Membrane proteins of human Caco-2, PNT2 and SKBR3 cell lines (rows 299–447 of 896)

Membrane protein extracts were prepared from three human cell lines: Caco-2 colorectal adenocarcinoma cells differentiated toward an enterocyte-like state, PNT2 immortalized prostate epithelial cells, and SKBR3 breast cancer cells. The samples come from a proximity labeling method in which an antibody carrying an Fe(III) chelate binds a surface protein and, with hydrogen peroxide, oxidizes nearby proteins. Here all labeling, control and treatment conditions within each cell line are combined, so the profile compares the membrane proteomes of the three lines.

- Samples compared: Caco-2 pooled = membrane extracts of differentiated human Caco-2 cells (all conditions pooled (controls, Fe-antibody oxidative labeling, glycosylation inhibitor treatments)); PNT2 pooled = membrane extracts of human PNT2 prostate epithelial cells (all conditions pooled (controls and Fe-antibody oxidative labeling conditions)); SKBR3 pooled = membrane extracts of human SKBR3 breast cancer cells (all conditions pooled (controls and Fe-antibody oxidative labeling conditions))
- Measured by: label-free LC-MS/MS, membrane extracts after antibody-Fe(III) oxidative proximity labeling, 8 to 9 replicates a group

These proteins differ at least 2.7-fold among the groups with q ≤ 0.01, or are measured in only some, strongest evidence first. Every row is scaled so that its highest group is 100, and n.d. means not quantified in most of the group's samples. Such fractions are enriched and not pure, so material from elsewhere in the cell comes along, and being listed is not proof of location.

- SCO2 (Protein SCO2 homolog, mitochondrial); Caco-2 pooled = 59, PNT2 pooled = 15, SKBR3 pooled = 100
- SEC23B (Protein transport protein Sec23B); Caco-2 pooled = n.d., PNT2 pooled = 16, SKBR3 pooled = 100
- MAPK1 (Mitogen-activated protein kinase 1); Caco-2 pooled = 16, PNT2 pooled = 100, SKBR3 pooled = 75
- S100A14 (Protein S100-A14); Caco-2 pooled = 53, PNT2 pooled = 28, SKBR3 pooled = 100
- PLS1 (Plastin-1); Caco-2 pooled = 100, PNT2 pooled = 15, SKBR3 pooled = n.d.
- RPS23 (Small ribosomal subunit protein uS12); Caco-2 pooled = 15, PNT2 pooled = 100, SKBR3 pooled = 59
- YBX1 (Y-box-binding protein 1); Caco-2 pooled = 20, PNT2 pooled = 100, SKBR3 pooled = 91
- CS (Citrate synthase, mitochondrial); Caco-2 pooled = 79, PNT2 pooled = 33, SKBR3 pooled = 100
- RPL29 (Large ribosomal subunit protein eL29); Caco-2 pooled = 25, PNT2 pooled = 100, SKBR3 pooled = 70
- ACOT8 (Acyl-coenzyme A thioesterase 8); Caco-2 pooled = n.d., PNT2 pooled = 16, SKBR3 pooled = 100
- NCL (Nucleolin); Caco-2 pooled = 22, PNT2 pooled = 100, SKBR3 pooled = 54
- AGPAT3 (1-acyl-sn-glycerol-3-phosphate acyltransferase gamma); Caco-2 pooled = 100, PNT2 pooled = 9, SKBR3 pooled = 24
- EEF1G (Elongation factor 1-gamma); Caco-2 pooled = 26, PNT2 pooled = 91, SKBR3 pooled = 100
- FKBP8 (Peptidyl-prolyl cis-trans isomerase FKBP8); Caco-2 pooled = 100, PNT2 pooled = 83, SKBR3 pooled = 20
- CDK12 (Cyclin-dependent kinase 12); Caco-2 pooled = n.d., PNT2 pooled = 12, SKBR3 pooled = 100
- RDH10 (Retinol dehydrogenase 10); Caco-2 pooled = 16, PNT2 pooled = 100, SKBR3 pooled = 58
- EPHX1 (Epoxide hydrolase 1); Caco-2 pooled = 63, PNT2 pooled = 35, SKBR3 pooled = 100
- DGAT1 (Diacylglycerol O-acyltransferase 1); Caco-2 pooled = 100, PNT2 pooled = 17, SKBR3 pooled = 18
- TAPBP (Tapasin); Caco-2 pooled = 18, PNT2 pooled = 100, SKBR3 pooled = 42
- HLA-B (HLA class I histocompatibility antigen, B alpha chain); Caco-2 pooled = 19, PNT2 pooled = 100, SKBR3 pooled = 8
- SEC11A (Signal peptidase complex catalytic subunit SEC11A); Caco-2 pooled = 100, PNT2 pooled = 93, SKBR3 pooled = 26
- LPGAT1 (Acyl-CoA:lysophosphatidylglycerol acyltransferase 1); Caco-2 pooled = 100, PNT2 pooled = 20, SKBR3 pooled = 26
- ACOX1 (Peroxisomal acyl-coenzyme A oxidase 1); Caco-2 pooled = 12, PNT2 pooled = 35, SKBR3 pooled = 100
- LPCAT3 (Lysophospholipid acyltransferase 5); Caco-2 pooled = 100, PNT2 pooled = 23, SKBR3 pooled = 44
- TM9SF4 (Transmembrane 9 superfamily member 4); Caco-2 pooled = 100, PNT2 pooled = 30, SKBR3 pooled = 34
- BRIX1 (Ribosome biogenesis protein BRX1 homolog); Caco-2 pooled = 19, PNT2 pooled = 71, SKBR3 pooled = 100
- MTARC1 (Mitochondrial amidoxime-reducing component 1); Caco-2 pooled = 100, PNT2 pooled = 64, SKBR3 pooled = 19
- SLC37A4 (Glucose-6-phosphate exchanger SLC37A4); Caco-2 pooled = 100, PNT2 pooled = n.d., SKBR3 pooled = 14
- SLC16A3 (Monocarboxylate transporter 4); Caco-2 pooled = 24, PNT2 pooled = 100, SKBR3 pooled = 59
- ABCG2 (Broad substrate specificity ATP-binding cassette transporter ABCG2); Caco-2 pooled = 19, PNT2 pooled = 100, SKBR3 pooled = n.d.
- NUMA1 (Nuclear mitotic apparatus protein 1); Caco-2 pooled = 25, PNT2 pooled = 68, SKBR3 pooled = 100
- UFL1 (E3 UFM1-protein ligase 1); Caco-2 pooled = 100, PNT2 pooled = 55, SKBR3 pooled = 35
- TAP1 (Antigen peptide transporter 1); Caco-2 pooled = 23, PNT2 pooled = 100, SKBR3 pooled = 53
- ELMOD2 (ELMO domain-containing protein 2); Caco-2 pooled = 100, PNT2 pooled = 17, SKBR3 pooled = 25
- ABCE1 (ATP-binding cassette sub-family E member 1); Caco-2 pooled = 21, PNT2 pooled = 100, SKBR3 pooled = 76
- SMPDL3B (Acid sphingomyelinase-like phosphodiesterase 3b); Caco-2 pooled = 23, PNT2 pooled = 69, SKBR3 pooled = 100
- TUFM (Elongation factor Tu, mitochondrial); Caco-2 pooled = 100, PNT2 pooled = 26, SKBR3 pooled = 57
- KTN1 (Kinectin); Caco-2 pooled = 32, PNT2 pooled = 100, SKBR3 pooled = 43
- HNRNPK (Heterogeneous nuclear ribonucleoprotein K); Caco-2 pooled = 31, PNT2 pooled = 100, SKBR3 pooled = 96
- ZC3HAV1 (Zinc finger CCCH-type antiviral protein 1); Caco-2 pooled = 27, PNT2 pooled = 100, SKBR3 pooled = 42
- CHD4 (Chromodomain-helicase-DNA-binding protein 4); Caco-2 pooled = 23, PNT2 pooled = 60, SKBR3 pooled = 100
- OCLN (Occludin); Caco-2 pooled = 100, PNT2 pooled = 40, SKBR3 pooled = 23
- H4C1 (Histone H4); Caco-2 pooled = 31, PNT2 pooled = 100, SKBR3 pooled = 48
- AGPAT1 (1-acyl-sn-glycerol-3-phosphate acyltransferase alpha); Caco-2 pooled = 100, PNT2 pooled = 23, SKBR3 pooled = n.d.
- TMEM33 (Transmembrane protein 33); Caco-2 pooled = 100, PNT2 pooled = 76, SKBR3 pooled = 22
- PMPCA (Mitochondrial-processing peptidase subunit alpha); Caco-2 pooled = 100, PNT2 pooled = 17, SKBR3 pooled = 33
- TOP2A (DNA topoisomerase 2-alpha); Caco-2 pooled = 26, PNT2 pooled = 66, SKBR3 pooled = 100
- PCYOX1 (Prenylcysteine oxidase 1); Caco-2 pooled = 100, PNT2 pooled = 39, SKBR3 pooled = 32
- ERO1A (ERO1-like protein alpha); Caco-2 pooled = 100, PNT2 pooled = 38, SKBR3 pooled = 19
- ATP6V0A1 (V-type proton ATPase 116 kDa subunit a 1); Caco-2 pooled = 100, PNT2 pooled = 74, SKBR3 pooled = 27
- HSPA9 (Stress-70 protein, mitochondrial); Caco-2 pooled = 100, PNT2 pooled = 28, SKBR3 pooled = 38
- RPS29 (Small ribosomal subunit protein uS14); Caco-2 pooled = 22, PNT2 pooled = 81, SKBR3 pooled = 100
- RPS14 (Small ribosomal subunit protein uS11); Caco-2 pooled = 29, PNT2 pooled = 88, SKBR3 pooled = 100
- NDUFV1 (NADH dehydrogenase [ubiquinone] flavoprotein 1, mitochondrial); Caco-2 pooled = 24, PNT2 pooled = 16, SKBR3 pooled = 100
- MPV17 (Mitochondrial inner membrane protein Mpv17); Caco-2 pooled = 100, PNT2 pooled = 20, SKBR3 pooled = n.d.
- MICAL2 ([F-actin]-monooxygenase MICAL2); Caco-2 pooled = 21, PNT2 pooled = 100, SKBR3 pooled = 13
- STT3A (Dolichyl-diphosphooligosaccharide--protein glycosyltransferase subunit STT3A); Caco-2 pooled = 100, PNT2 pooled = 37, SKBR3 pooled = 49
- PTDSS1 (Phosphatidylserine synthase 1); Caco-2 pooled = 55, PNT2 pooled = 100, SKBR3 pooled = 21
- GTF2I (General transcription factor II-I); Caco-2 pooled = 22, PNT2 pooled = 28, SKBR3 pooled = 100
- HSDL2 (Hydroxysteroid dehydrogenase-like protein 2); Caco-2 pooled = 100, PNT2 pooled = 25, SKBR3 pooled = 86
- GNAS (Guanine nucleotide-binding protein G(s) subunit alpha isoforms XLas); Caco-2 pooled = 100, PNT2 pooled = 36, SKBR3 pooled = 78
- AKAP1 (A-kinase anchor protein 1, mitochondrial); Caco-2 pooled = 100, PNT2 pooled = 19, SKBR3 pooled = 20
- RPL8 (Large ribosomal subunit protein uL2); Caco-2 pooled = 33, PNT2 pooled = 100, SKBR3 pooled = 40
- CNOT1 (CCR4-NOT transcription complex subunit 1); Caco-2 pooled = 25, PNT2 pooled = 94, SKBR3 pooled = 100
- PVR (Poliovirus receptor); Caco-2 pooled = 100, PNT2 pooled = 25, SKBR3 pooled = 20
- TOR1AIP2 (Torsin-1A-interacting protein 2); Caco-2 pooled = 21, PNT2 pooled = 100, SKBR3 pooled = 38
- RPL34 (Large ribosomal subunit protein eL34); Caco-2 pooled = 33, PNT2 pooled = 100, SKBR3 pooled = 85
- MDN1 (Midasin); Caco-2 pooled = n.d., PNT2 pooled = 100, SKBR3 pooled = 28
- SFXN3 (Sideroflexin-3); Caco-2 pooled = 100, PNT2 pooled = 33, SKBR3 pooled = n.d.
- LRRC1 (Leucine-rich repeat-containing protein 1); Caco-2 pooled = 100, PNT2 pooled = 45, SKBR3 pooled = 26
- CLDN1 (Claudin-1); Caco-2 pooled = 100, PNT2 pooled = 16, SKBR3 pooled = n.d.
- CDH1 (Cadherin-1); Caco-2 pooled = 100, PNT2 pooled = 33, SKBR3 pooled = n.d.
- AIFM1 (Apoptosis-inducing factor 1, mitochondrial); Caco-2 pooled = 58, PNT2 pooled = 28, SKBR3 pooled = 100
- DDR1 (Epithelial discoidin domain-containing receptor 1); Caco-2 pooled = 100, PNT2 pooled = 16, SKBR3 pooled = 53
- HNRNPUL1 (Heterogeneous nuclear ribonucleoprotein U-like protein 1); Caco-2 pooled = 19, PNT2 pooled = 77, SKBR3 pooled = 100
- CYB5R1 (NADH-cytochrome b5 reductase 1); Caco-2 pooled = 28, PNT2 pooled = 25, SKBR3 pooled = 100
- EHD4 (EH domain-containing protein 4); Caco-2 pooled = 17, PNT2 pooled = 56, SKBR3 pooled = 100
- CNP (2',3'-cyclic-nucleotide 3'-phosphodiesterase); Caco-2 pooled = 71, PNT2 pooled = 33, SKBR3 pooled = 100
- DHX30 (ATP-dependent RNA helicase DHX30); Caco-2 pooled = 26, PNT2 pooled = 63, SKBR3 pooled = 100
- EEF2 (Elongation factor 2); Caco-2 pooled = 33, PNT2 pooled = 100, SKBR3 pooled = 73
- ANLN (Anillin); Caco-2 pooled = n.d., PNT2 pooled = 100, SKBR3 pooled = 25
- ACADVL (Very long-chain specific acyl-CoA dehydrogenase, mitochondrial); Caco-2 pooled = 35, PNT2 pooled = 16, SKBR3 pooled = 100
- PYCR1 (Pyrroline-5-carboxylate reductase 1, mitochondrial); Caco-2 pooled = 100, PNT2 pooled = 20, SKBR3 pooled = 48
- SMARCA4 (SWI/SNF-related matrix-associated actin-dependent regulator of chromatin subfamily A member 4); Caco-2 pooled = n.d., PNT2 pooled = 21, SKBR3 pooled = 100
- ACAD11 (Acyl-CoA dehydrogenase family member 11); Caco-2 pooled = 100, PNT2 pooled = 20, SKBR3 pooled = n.d.
- COX6B1 (Cytochrome c oxidase subunit 6B1); Caco-2 pooled = 100, PNT2 pooled = 27, SKBR3 pooled = 22
- RPL12 (Large ribosomal subunit protein uL11); Caco-2 pooled = 29, PNT2 pooled = 100, SKBR3 pooled = 69
- LSS (Lanosterol synthase); Caco-2 pooled = 20, PNT2 pooled = 100, SKBR3 pooled = 58
- HNRNPL (Heterogeneous nuclear ribonucleoprotein L); Caco-2 pooled = 31, PNT2 pooled = 100, SKBR3 pooled = 94
- PLS3 (Plastin-3); Caco-2 pooled = 100, PNT2 pooled = 15, SKBR3 pooled = n.d.
- SLC12A2 (Solute carrier family 12 member 2); Caco-2 pooled = 100, PNT2 pooled = 25, SKBR3 pooled = 17
- CHID1 (Chitinase domain-containing protein 1); Caco-2 pooled = 100, PNT2 pooled = 22, SKBR3 pooled = 82
- EPS8 (Epidermal growth factor receptor kinase substrate 8); Caco-2 pooled = 100, PNT2 pooled = 25, SKBR3 pooled = n.d.
- AP2A1 (AP-2 complex subunit alpha-1); Caco-2 pooled = 23, PNT2 pooled = 58, SKBR3 pooled = 100
- ST14 (Suppressor of tumorigenicity 14 protein); Caco-2 pooled = 100, PNT2 pooled = 36, SKBR3 pooled = 22
- PYCR2 (Pyrroline-5-carboxylate reductase 2); Caco-2 pooled = 100, PNT2 pooled = 19, SKBR3 pooled = 28
- PTPRA (Receptor-type tyrosine-protein phosphatase alpha); Caco-2 pooled = 100, PNT2 pooled = 29, SKBR3 pooled = 17
- CD46 (Membrane cofactor protein); Caco-2 pooled = 100, PNT2 pooled = 26, SKBR3 pooled = 31
- DNAJC13 (DnaJ homolog subfamily C member 13); Caco-2 pooled = 16, PNT2 pooled = 100, SKBR3 pooled = 92
- VASP (Vasodilator-stimulated phosphoprotein); Caco-2 pooled = 100, PNT2 pooled = 71, SKBR3 pooled = 26
- UNC13D (Protein unc-13 homolog D); Caco-2 pooled = n.d., PNT2 pooled = 17, SKBR3 pooled = 100
- HTATIP2 (Protein HTATIP2); Caco-2 pooled = 100, PNT2 pooled = 28, SKBR3 pooled = 23
- PHGDH (D-3-phosphoglycerate dehydrogenase); Caco-2 pooled = 100, PNT2 pooled = 18, SKBR3 pooled = n.d.
- ATP5F1A (ATP synthase F(1) complex subunit alpha, mitochondrial); Caco-2 pooled = 100, PNT2 pooled = 33, SKBR3 pooled = 64
- HNRNPA1 (Heterogeneous nuclear ribonucleoprotein A1); Caco-2 pooled = 35, PNT2 pooled = 100, SKBR3 pooled = 90
- SRBD1 (S1 RNA-binding domain-containing protein 1); Caco-2 pooled = n.d., PNT2 pooled = 11, SKBR3 pooled = 100
- NSDHL (Sterol-4-alpha-carboxylate 3-dehydrogenase, decarboxylating); Caco-2 pooled = 40, PNT2 pooled = 100, SKBR3 pooled = 31
- GNA13 (Guanine nucleotide-binding protein subunit alpha-13); Caco-2 pooled = 100, PNT2 pooled = 19, SKBR3 pooled = 45
- XPO5 (Exportin-5); Caco-2 pooled = 18, PNT2 pooled = 100, SKBR3 pooled = 22
- OPA3 (Optic atrophy 3 protein); Caco-2 pooled = 100, PNT2 pooled = 22, SKBR3 pooled = 18
- CD59 (CD59 glycoprotein); Caco-2 pooled = 73, PNT2 pooled = 100, SKBR3 pooled = 31
- RRS1 (Ribosome biogenesis regulatory protein homolog); Caco-2 pooled = 25, PNT2 pooled = 100, SKBR3 pooled = 59
- BUB3 (Mitotic checkpoint protein BUB3); Caco-2 pooled = 22, PNT2 pooled = 100, SKBR3 pooled = 89
- HEATR1 (HEAT repeat-containing protein 1); Caco-2 pooled = 24, PNT2 pooled = 100, SKBR3 pooled = 88
- DAAM1 (Disheveled-associated activator of morphogenesis 1); Caco-2 pooled = 23, PNT2 pooled = 100, SKBR3 pooled = 47
- KHDRBS1 (KH domain-containing, RNA-binding, signal transduction-associated protein 1); Caco-2 pooled = 23, PNT2 pooled = 100, SKBR3 pooled = 87
- PLEC (Plectin); Caco-2 pooled = 33, PNT2 pooled = 100, SKBR3 pooled = 60
- SYNGR2 (Synaptogyrin-2); Caco-2 pooled = 35, PNT2 pooled = 26, SKBR3 pooled = 100
- TSFM (Elongation factor Ts, mitochondrial); Caco-2 pooled = 100, PNT2 pooled = 18, SKBR3 pooled = 45
- SLC7A1 (High affinity cationic amino acid transporter 1); Caco-2 pooled = 39, PNT2 pooled = 100, SKBR3 pooled = 22
- ATAD1 (Outer mitochondrial transmembrane helix translocase); Caco-2 pooled = 100, PNT2 pooled = 49, SKBR3 pooled = 24
- DOCK7 (Dedicator of cytokinesis protein 7); Caco-2 pooled = 25, PNT2 pooled = 88, SKBR3 pooled = 100
- YES1 (Tyrosine-protein kinase Yes); Caco-2 pooled = 100, PNT2 pooled = 28, SKBR3 pooled = 38
- EIF4A3 (Eukaryotic initiation factor 4A-III); Caco-2 pooled = 27, PNT2 pooled = 90, SKBR3 pooled = 100
- RAB3D (Ras-related protein Rab-3D); Caco-2 pooled = 23, PNT2 pooled = 24, SKBR3 pooled = 100
- SNRNP70 (U1 small nuclear ribonucleoprotein 70 kDa); Caco-2 pooled = 18, PNT2 pooled = 100, SKBR3 pooled = 89
- UBAP2L (Ubiquitin-associated protein 2-like); Caco-2 pooled = n.d., PNT2 pooled = 28, SKBR3 pooled = 100
- PSMA2 (Proteasome subunit alpha type-2); Caco-2 pooled = 17, PNT2 pooled = 79, SKBR3 pooled = 100
- GHDC (GH3 domain-containing protein); Caco-2 pooled = 29, PNT2 pooled = 48, SKBR3 pooled = 100
- TMEM65 (Transmembrane protein 65); Caco-2 pooled = 24, PNT2 pooled = n.d., SKBR3 pooled = 100
- GAPDH (Glyceraldehyde-3-phosphate dehydrogenase); Caco-2 pooled = 37, PNT2 pooled = 100, SKBR3 pooled = 68
- SMARCC2 (SWI/SNF complex subunit SMARCC2); Caco-2 pooled = n.d., PNT2 pooled = 18, SKBR3 pooled = 100
- EIF4A1 (Eukaryotic initiation factor 4A-I); Caco-2 pooled = 29, PNT2 pooled = 100, SKBR3 pooled = 80
- DDX54 (ATP-dependent RNA helicase DDX54); Caco-2 pooled = 22, PNT2 pooled = 100, SKBR3 pooled = 69
- HSP90B1 (Endoplasmin); Caco-2 pooled = 100, PNT2 pooled = 41, SKBR3 pooled = 35
- PSMC1 (26S proteasome regulatory subunit 4); Caco-2 pooled = 21, PNT2 pooled = 100, SKBR3 pooled = 37
- MTHFD1 (C-1-tetrahydrofolate synthase, cytoplasmic); Caco-2 pooled = 32, PNT2 pooled = 100, SKBR3 pooled = 94
- KIF23 (Kinesin-like protein KIF23); Caco-2 pooled = 18, PNT2 pooled = 100, SKBR3 pooled = 27
- TMEM63A (Mechanosensitive cation channel TMEM63A); Caco-2 pooled = 39, PNT2 pooled = 22, SKBR3 pooled = 100
- TUBGCP2 (Gamma-tubulin complex component 2); Caco-2 pooled = 20, PNT2 pooled = 82, SKBR3 pooled = 100
- YWHAB (14-3-3 protein beta/alpha); Caco-2 pooled = 100, PNT2 pooled = 22, SKBR3 pooled = 24
- ADSL (Adenylosuccinate lyase); Caco-2 pooled = 22, PNT2 pooled = 100, SKBR3 pooled = n.d.
- EPHB2 (Ephrin type-B receptor 2); Caco-2 pooled = 16, PNT2 pooled = 100, SKBR3 pooled = n.d.
- ILF2 (Interleukin enhancer-binding factor 2); Caco-2 pooled = 28, PNT2 pooled = 100, SKBR3 pooled = 77
- NCAPG (Condensin complex subunit 3); Caco-2 pooled = n.d., PNT2 pooled = 100, SKBR3 pooled = 22
- MCM3 (DNA replication licensing factor MCM3); Caco-2 pooled = n.d., PNT2 pooled = 100, SKBR3 pooled = 23
- RPS2 (Small ribosomal subunit protein uS5); Caco-2 pooled = 25, PNT2 pooled = 85, SKBR3 pooled = 100
- PEX1 (Peroxisomal ATPase PEX1); Caco-2 pooled = 37, PNT2 pooled = 17, SKBR3 pooled = 100
- NUP107 (Nuclear pore complex protein Nup107); Caco-2 pooled = 16, PNT2 pooled = 100, SKBR3 pooled = 21